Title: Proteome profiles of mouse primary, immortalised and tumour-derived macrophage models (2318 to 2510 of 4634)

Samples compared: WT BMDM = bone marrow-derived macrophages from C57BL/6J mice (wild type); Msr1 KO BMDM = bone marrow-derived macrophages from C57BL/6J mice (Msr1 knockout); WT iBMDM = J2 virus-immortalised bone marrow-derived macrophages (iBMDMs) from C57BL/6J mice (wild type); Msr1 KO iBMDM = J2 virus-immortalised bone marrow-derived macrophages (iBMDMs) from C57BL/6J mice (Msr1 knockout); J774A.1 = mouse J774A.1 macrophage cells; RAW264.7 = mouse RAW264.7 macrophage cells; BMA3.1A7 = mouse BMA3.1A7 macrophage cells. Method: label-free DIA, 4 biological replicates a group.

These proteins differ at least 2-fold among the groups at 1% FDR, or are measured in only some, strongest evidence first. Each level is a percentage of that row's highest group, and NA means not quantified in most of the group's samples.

Gene name,Accession,Name,WT BMDM,Msr1 KO BMDM,WT iBMDM,Msr1 KO iBMDM,J774A.1,RAW264.7,BMA3.1A7
Hint1,P70349,Adenosine 5'-monophosphoramidase HINT1,100,96,86,69,42,80,33
Ero1a,Q8R180,ERO1-like protein alpha,30,32,34,29,33,100,36
Kars1,Q99MN1,Lysine--tRNA ligase,40,42,99,100,62,73,91
Ndufa6,Q9CQZ5,NADH dehydrogenase [ubiquinone] 1 alpha subcomplex subunit 6,61,29,88,63,100,73,31
Phf10,Q9D8M7,PHD finger protein 10,18,62,36,28,46,57,100
Dnm1/Dnm2/Dnm3,P39053,Dynamin-1,100,100,31,37,45,67,62
Hsd17b12,O70503,Very-long-chain 3-oxoacyl-CoA reductase,69,72,73,51,100,35,45
Rbm39,Q8VH51,RNA-binding protein 39,42,47,72,71,90,68,100
Pspc1,Q8R326,Paraspeckle component 1,45,50,84,100,34,49,46
Rps20,P60867,Small ribosomal subunit protein uS10,44,46,90,100,85,81,74
Stat6,P52633,Signal transducer and transcription activator 6,96,100,41,43,35,70,56
Rragb/Rraga,Q6NTA4,Ras-related GTP-binding protein B,97,100,32,36,43,45,42
Hsd17b8,P50171,(3R)-3-hydroxyacyl-CoA dehydrogenase,98,100,68,65,75,87,20
Impa2,Q91UZ5,Inositol monophosphatase 2,32,31,51,100,36,54,70
Npepl1,Q6NSR8,Probable aminopeptidase NPEPL1,29,37,100,55,64,60,83
Snrpd1,P62315,Small nuclear ribonucleoprotein Sm D1,40,34,64,81,100,61,75
Adat3,Q6PAT0,Probable inactive tRNA-specific adenosine deaminase-like protein 3,20,34,91,90,28,63,100
Flii,Q9JJ28,Protein flightless-1 homolog,95,100,39,41,73,61,65
Atad1,Q9D5T0,Outer mitochondrial transmembrane helix translocase,37,34,56,100,88,62,33
H4c1,P62806,Histone H4,55,50,43,41,100,54,40
Pdcd4,Q61823,Programmed cell death protein 4,21,14,100,58,NA,38,16
Plod2,Q9R0B9,"Procollagen-lysine,2-oxoglutarate 5-dioxygenase 2",NA,NA,40,100,13,NA,NA
Hsd17b7,O88736,3-keto-steroid reductase/17-beta-hydroxysteroid dehydrogenase 7,43,27,26,38,100,42,21
L2hgdh,Q91YP0,"L-2-hydroxyglutarate dehydrogenase, mitochondrial",18,21,80,74,58,100,69
Mrpl44,Q9CY73,Large ribosomal subunit protein mL44,16,NA,70,100,74,70,30
Polr2g,P62488,DNA-directed RNA polymerase II subunit RPB7,23,26,80,100,92,46,71
Pou2f1,P25425,"POU domain, class 2, transcription factor 1",20,NA,53,32,28,55,100
Rab12,P35283,Ras-related protein Rab-12,89,100,15,17,48,44,49
Rab7a,P51150,Ras-related protein Rab-7a,96,100,46,47,69,37,39
Ankib1,Q6ZPS6,Ankyrin repeat and IBR domain-containing protein 1,100,81,15,23,NA,36,NA
Lsm14b,Q8CGC4,Protein LSM14 homolog B,NA,12,38,22,100,45,46
Sumo3,Q9Z172,Small ubiquitin-related modifier 3,96,100,73,39,36,50,99
Llph,Q9D945,Protein LLP homolog,14,30,52,51,61,30,100
Map2k7,Q8CE90,Dual specificity mitogen-activated protein kinase kinase 7,NA,NA,69,87,21,62,100
Ergic3,Q9CQE7,Endoplasmic reticulum-Golgi intermediate compartment protein 3,NA,39,34,52,100,37,21
Unc119b,Q8C4B4,Protein unc-119 homolog B,78,30,61,47,18,100,77
Mrps33,Q9D2R8,Small ribosomal subunit protein mS33,36,33,87,92,100,62,68
Dpf2,Q61103,Zinc finger protein ubi-d4,40,40,64,59,100,75,27
Srpk1,O70551,SRSF protein kinase 1,38,40,78,100,86,67,100
Mrpl51,Q9CPY1,Large ribosomal subunit protein mL51,27,20,75,100,70,65,38
Sh3pxd2b,A2AAY5,SH3 and PX domain-containing protein 2B,98,100,61,48,44,48,39
Sun1,Q9D666,SUN domain-containing protein 1,66,63,25,34,85,100,42
Slmap,Q3URD3,Sarcolemmal membrane-associated protein,100,99,65,78,91,86,24
Map2k1,P31938,Dual specificity mitogen-activated protein kinase kinase 1,80,100,36,40,64,77,95
Mrpl45,Q9D0Q7,Large ribosomal subunit protein mL45,38,39,99,100,85,65,53
Leo1,Q5XJE5,RNA polymerase-associated protein LEO1,31,38,81,100,90,63,81
Tfeb,Q9R210,Transcription factor EB,100,81,40,24,34,96,57
Adar,Q99MU3,Double-stranded RNA-specific adenosine deaminase,26,46,63,22,91,100,46
Csde1,Q91W50,Cold shock domain-containing protein E1,38,47,79,100,88,91,62
Galk2,Q68FH4,N-acetylgalactosamine kinase,70,86,100,47,23,35,38
Rab11fip1,Q9D620,Rab11 family-interacting protein 1,83,50,24,19,78,69,100
Tmed8,Q3UHI4,Protein TMED8,53,56,27,NA,NA,100,18
Commd3,Q63829,COMM domain-containing protein 3,100,90,66,42,24,39,57
Pdpr,Q7TSQ8,"Pyruvate dehydrogenase phosphatase regulatory subunit, mitochondrial",100,89,30,31,NA,28,NA
Phf8,Q80TJ7,Histone lysine demethylase PHF8,33,29,33,24,27,59,100
Ndufaf1,Q9CWX2,"Complex I intermediate-associated protein 30, mitochondrial",24,51,91,100,71,51,71
Adrm1,Q9JKV1,Proteasomal ubiquitin receptor ADRM1,100,65,26,26,17,20,63
Ankrd44,B2RXR6,Serine/threonine-protein phosphatase 6 regulatory ankyrin repeat subunit B,100,92,38,32,46,42,80
Nup43,P59235,Nucleoporin Nup43,36,32,76,97,100,77,76
Sec31a,Q3UPL0,Protein transport protein Sec31A,82,75,100,99,40,99,91
Fkbp3,Q62446,Peptidyl-prolyl cis-trans isomerase FKBP3,39,42,100,76,50,79,90
Mmgt2,Q8R3L0,Membrane magnesium transporter 2,NA,11,18,31,100,17,8
Tdrkh,Q80VL1,Tudor and KH domain-containing protein,NA,NA,100,78,84,45,54
Jagn1,Q5XKN4,Protein jagunal homolog 1,92,64,34,68,100,16,85
Ppa2,Q91VM9,"Inorganic pyrophosphatase 2, mitochondrial",33,39,81,100,62,82,57
Tmem175,Q9CXY1,Endosomal/lysosomal proton channel TMEM175,28,36,100,34,11,84,NA
Prmt6,Q6NZB1,Protein arginine N-methyltransferase 6,NA,NA,79,45,33,100,75
Atp6v0d2,Q80SY3,V-type proton ATPase subunit d 2,100,15,60,19,NA,21,NA
Erp44,Q9D1Q6,Endoplasmic reticulum resident protein 44,99,100,44,67,59,95,59
Ikbke,Q9R0T8,Inhibitor of nuclear factor kappa-B kinase subunit epsilon,96,53,21,21,72,100,71
Acbd5,Q5XG73,Acyl-CoA-binding domain-containing protein 5,79,100,54,64,65,71,25
Irak4,Q8R4K2,Interleukin-1 receptor-associated kinase 4,94,100,40,43,36,46,53
Fam133b,Q9CVI2,Protein FAM133B,NA,19,62,78,38,92,100
Ccm2,Q8K2Y9,Cerebral cavernous malformations protein 2 homolog,100,75,21,26,51,29,12
Runx1,Q03347,Runt-related transcription factor 1,83,70,46,37,91,100,92
Acyp1,P56376,Acylphosphatase-1,87,73,92,24,28,80,100
Morf4l2,Q9R0Q4,Mortality factor 4-like protein 2,25,23,61,100,94,54,59
Gamt,O35969,Guanidinoacetate N-methyltransferase,63,44,24,NA,10,100,NA
Nudt21,Q9CQF3,Cleavage and polyadenylation specificity factor subunit 5,50,49,69,67,95,41,100
Dpp3,Q99KK7,Dipeptidyl peptidase 3,91,100,62,59,35,45,73
Urod,P70697,Uroporphyrinogen decarboxylase,55,43,100,47,45,78,27
Vmp1,Q99KU0,Vacuole membrane protein 1,37,47,65,95,93,100,26
Tigar,Q8BZA9,"Fructose-2,6-bisphosphatase TIGAR",NA,NA,57,100,37,64,29
Cdc40,Q9DC48,Pre-mRNA-processing factor 17,30,35,94,100,90,85,85
Vdac3,Q60931,Non-selective voltage-gated ion channel VDAC3,43,38,67,81,100,49,33
Gfm2,Q8R2Q4,"Ribosome-releasing factor 2, mitochondrial",29,32,94,100,33,62,38
Hdac1,O09106,Histone deacetylase 1,29,26,43,43,100,59,86
Pop7,Q9DCH2,Ribonuclease P protein subunit p20,19,26,100,78,63,44,62
Smc4,Q8CG47,Structural maintenance of chromosomes protein 4,32,44,100,62,90,82,73
Fbxo28,Q8BIG4,F-box only protein 28,18,31,30,47,100,34,29
Zfand6,Q9DCH6,AN1-type zinc finger protein 6,67,100,41,30,31,42,42
Rbm26,Q6NZN0,RNA-binding protein 26,40,38,92,100,76,99,82
Eif2ak4,Q9QZ05,eIF-2-alpha kinase GCN2,26,27,100,26,NA,16,19
Ctc1,Q5SUQ9,CST complex subunit CTC1,26,40,96,76,67,100,89
Tbc1d15,Q9CXF4,TBC1 domain family member 15,39,45,100,88,38,79,57
Fbxo3,Q9DC63,F-box only protein 3,21,35,100,70,40,54,40
Ywhaq,P68254,14-3-3 protein theta,32,29,79,79,89,100,33
Polr2a,P08775,DNA-directed RNA polymerase II subunit RPB1,41,42,75,90,100,63,71
Gabpb2,P81069,GA-binding protein subunit beta-2,35,14,64,26,11,86,100
Grn,P28798,Progranulin,94,100,73,51,90,71,19
Gtf2i,Q9ESZ8,General transcription factor II-I,45,43,96,86,80,85,100
Bub3,Q9WVA3,Mitotic checkpoint protein BUB3,38,42,82,89,100,72,89
Dtd1,Q9DD18,D-aminoacyl-tRNA deacylase 1,NA,NA,100,43,45,43,21
Vav3,Q9R0C8,Guanine nucleotide exchange factor VAV3,85,100,34,31,99,39,47
Hspa9,P38647,"Stress-70 protein, mitochondrial",44,43,85,85,47,100,88
Prkab1,Q9R078,5'-AMP-activated protein kinase subunit beta-1,71,100,30,20,47,49,55
Glrx2,Q923X4,"Glutaredoxin-2, mitochondrial",NA,NA,41,100,48,32,20
Eefsec,Q9JHW4,Selenocysteine-specific elongation factor,36,34,56,46,63,50,100
Fastkd5,Q7TMV3,"FAST kinase domain-containing protein 5, mitochondrial",NA,NA,79,100,40,41,23
Fkbpl,O35450,FK506-binding protein-like,59,70,53,16,52,100,27
Nup85,Q8R480,Nuclear pore complex protein Nup85,40,34,84,89,85,55,100
Atp5pf,P97450,"ATP synthase peripheral stalk subunit F6, mitochondrial",100,64,27,18,18,10,45
RtcA,Q9D7H3,RNA 3'-terminal phosphate cyclase,37,29,78,54,42,100,79
Prdx6,O08709,Peroxiredoxin-6,51,59,46,41,31,71,100
Kyat3,Q71RI9,Kynurenine--oxoglutarate transaminase 3,30,31,69,100,60,40,46
Plxnc1,Q9QZC2,Plexin-C1,97,100,57,43,NA,13,NA
Itgal,P24063,Integrin alpha-L,74,100,NA,NA,65,13,50
Abcd2,Q61285,ATP-binding cassette sub-family D member 2,NA,NA,24,100,NA,NA,NA
Mapk7,Q9WVS8,Mitogen-activated protein kinase 7,85,79,22,13,NA,39,100
Letm1,Q9Z2I0,Mitochondrial proton/calcium exchanger protein,66,67,67,89,80,100,36
Sbno1,Q689Z5,Protein strawberry notch homolog 1,25,35,92,100,37,62,73
Aimp1,P31230,Aminoacyl tRNA synthase complex-interacting multifunctional protein 1,45,41,86,87,61,100,84
Gstz1,Q9WVL0,Maleylacetoacetate isomerase,50,32,100,54,55,100,33
Engase,Q8BX80,Cytosolic endo-beta-N-acetylglucosaminidase,41,33,100,66,21,52,30
Hm13,Q9D8V0,Signal peptide peptidase,63,54,41,38,69,33,100
Mrm3,Q5ND52,"rRNA methyltransferase 3, mitochondrial",17,13,66,100,80,49,80
Mrpl14,Q9D1I6,Large ribosomal subunit protein uL14m,43,38,91,100,97,70,51
Mndal,D0QMC3,Myeloid cell nuclear differentiation antigen-like protein,70,48,43,18,65,71,100
Ddt,O35215,D-dopachrome decarboxylase,100,99,93,42,33,100,31
Prpf6,Q91YR7,Pre-mRNA-processing factor 6,43,43,65,72,100,66,78
Rps7,P62082,Small ribosomal subunit protein eS7,61,72,44,53,49,41,100
Nlrx1,Q3TL44,NLR family member X1,98,57,NA,NA,100,51,27
Mrps6,P58064,Small ribosomal subunit protein bS6m,33,30,92,100,80,91,45
Kif23,E9Q5G3,Kinesin-like protein KIF23,NA,NA,31,100,81,18,23
Ppp5c,Q60676,Serine/threonine-protein phosphatase 5,41,48,100,100,70,99,50
Inpp5d,Q9ES52,"Phosphatidylinositol 3,4,5-trisphosphate 5-phosphatase 1",88,98,40,47,100,73,88
Mphosph6,Q9D1Q1,M-phase phosphoprotein 6,31,20,100,81,70,73,71
Colgalt1,Q8K297,Procollagen galactosyltransferase 1,65,61,44,41,100,81,47
Skic8,Q9ERF3,Superkiller complex protein 8,25,29,89,100,82,64,72
Cisd1,Q91WS0,CDGSH iron-sulfur domain-containing protein 1,40,32,62,79,58,100,61
Oga,Q9EQQ9,Protein O-GlcNAcase,88,70,49,36,36,94,100
Erp29,P57759,Endoplasmic reticulum resident protein 29,100,98,46,56,61,60,44
Bin2,D3Z6Q9,Bridging integrator 2,87,88,48,28,70,60,100
Ap2s1,P62743,AP-2 complex subunit sigma,85,100,26,38,52,20,31
Rnasel,Q05921,2-5A-dependent ribonuclease,100,97,27,19,24,NA,NA
B3gat3,P58158,Galactosylgalactosylxylosylprotein 3-beta-glucuronosyltransferase 3,69,100,40,NA,16,NA,NA
Sptlc1,O35704,Serine palmitoyltransferase 1,52,76,38,100,74,45,35
Ifngr1,P15261,Interferon gamma receptor 1,60,100,NA,17,NA,NA,NA
Srrm2,Q8BTI8,Serine/arginine repetitive matrix protein 2,33,35,100,81,80,55,85
Flcn,Q8QZS3,Folliculin,71,47,100,58,27,53,31
Supt4h1a/Supt4h1b,P63271,Transcription elongation factor SPT4-A,36,29,95,91,100,66,92
Rcor1,Q8CFE3,REST corepressor 1,36,39,77,78,100,69,57
Htra2,Q9JIY5,"Serine protease HTRA2, mitochondrial",30,32,96,100,63,33,45
Malt1,Q2TBA3,Mucosa-associated lymphoid tissue lymphoma translocation protein 1 homolog,NA,NA,75,74,NA,100,24
Hmgcl,P38060,"Hydroxymethylglutaryl-CoA lyase, mitochondrial",81,79,76,49,100,63,35
Sdf2,Q9DCT5,Stromal cell-derived factor 2,89,67,38,86,100,43,28
Acsf2,Q8VCW8,"Medium-chain acyl-CoA ligase ACSF2, mitochondrial",39,12,NA,NA,30,NA,100
Tti1,Q91V83,TELO2-interacting protein 1 homolog,NA,NA,90,74,33,22,100
Alox5,P48999,Polyunsaturated fatty acid 5-lipoxygenase,15,16,NA,NA,100,47,NA
Clec4d,Q9Z2H6,C-type lectin domain family 4 member D,NA,NA,NA,15,100,NA,NA
Slc12a4,Q9JIS8,Solute carrier family 12 member 4,89,95,23,26,66,100,33
Arl6ip5,Q8R5J9,PRA1 family protein 3,57,57,57,63,100,36,34
Gatb,Q99JT1,"Glutamyl-tRNA(Gln) amidotransferase subunit B, mitochondrial",49,23,100,76,44,97,34
Mrps28,Q9CY16,Small ribosomal subunit protein bS1m,39,44,100,98,82,81,68
Pid1,Q3UBG2,"PTB-containing, cubilin and LRP1-interacting protein",83,100,NA,NA,NA,14,23
Thoc5,Q8BKT7,THO complex subunit 5 homolog,38,35,60,81,100,51,62
Eprs1,Q8CGC7,Bifunctional glutamate/proline--tRNA ligase,47,49,96,92,60,100,90
Plaa,P27612,Phospholipase A-2-activating protein,92,97,86,99,40,78,100
Aven,Q9D9K3,Cell death regulator Aven,NA,NA,100,65,24,58,39
H2ax,P27661,Histone H2AX,67,57,35,34,61,68,100
Myo1g,Q5SUA5,Unconventional myosin-Ig,97,100,44,55,33,32,36
Hycc1,Q6P9N1,Hyccin,93,100,32,35,33,39,NA
Supt7l,Q9CZV5,STAGA complex 65 subunit gamma,42,41,62,48,36,24,100
Prpf8,Q99PV0,Pre-mRNA-processing-splicing factor 8,43,49,68,84,100,53,99
Psen2,Q61144,Presenilin-2,100,66,57,56,65,26,34
Lsm7,Q9CQQ8,U6 snRNA-associated Sm-like protein LSm7,74,79,54,34,34,41,100
Ak6,Q8VCP8,Adenylate kinase isoenzyme 6,NA,21,47,73,23,56,100
Noc3l,Q8VI84,Nucleolar complex protein 3 homolog,NA,NA,60,100,66,40,44
Ano6,Q6P9J9,Anoctamin-6,98,100,58,61,56,89,20
Nt5dc1,Q8C5P5,5'-nucleotidase domain-containing protein 1,NA,24,47,53,29,100,14
Tmem115,Q9WUH1,Transmembrane protein 115,100,90,24,45,37,29,NA
Ptbp2,Q91Z31,Polypyrimidine tract-binding protein 2,24,27,61,52,100,45,60
Rer1,Q9CQU3,Protein RER1,82,100,43,55,51,37,34
Nelfa,Q8BG30,Negative elongation factor A,54,46,44,30,37,35,100
Ppip5k1/Ppip5k2,A2ARP1,Inositol hexakisphosphate and diphosphoinositol-pentakisphosphate kinase 1,22,31,63,100,34,78,52
Brox,Q8K2Q7,BRO1 domain-containing protein BROX,89,100,30,30,34,31,38
Akap9,Q70FJ1,A-kinase anchor protein 9,29,35,33,46,30,100,64
Cox6a1,P43024,"Cytochrome c oxidase subunit 6A1, mitochondrial",91,100,45,25,26,32,24
Cyp4f3,Q99N16,Cytochrome P450 4F3,51,61,39,45,100,22,66
Nol11,Q8BJW5,Nucleolar protein 11,NA,NA,72,100,91,34,95
Eif3m,Q99JX4,Eukaryotic translation initiation factor 3 subunit M,25,47,60,100,67,43,100
Adh5,P28474,Alcohol dehydrogenase class-3,43,49,100,91,58,66,39
Clcc1,Q99LI2,Chloride channel CLIC-like protein 1,46,51,59,42,100,65,36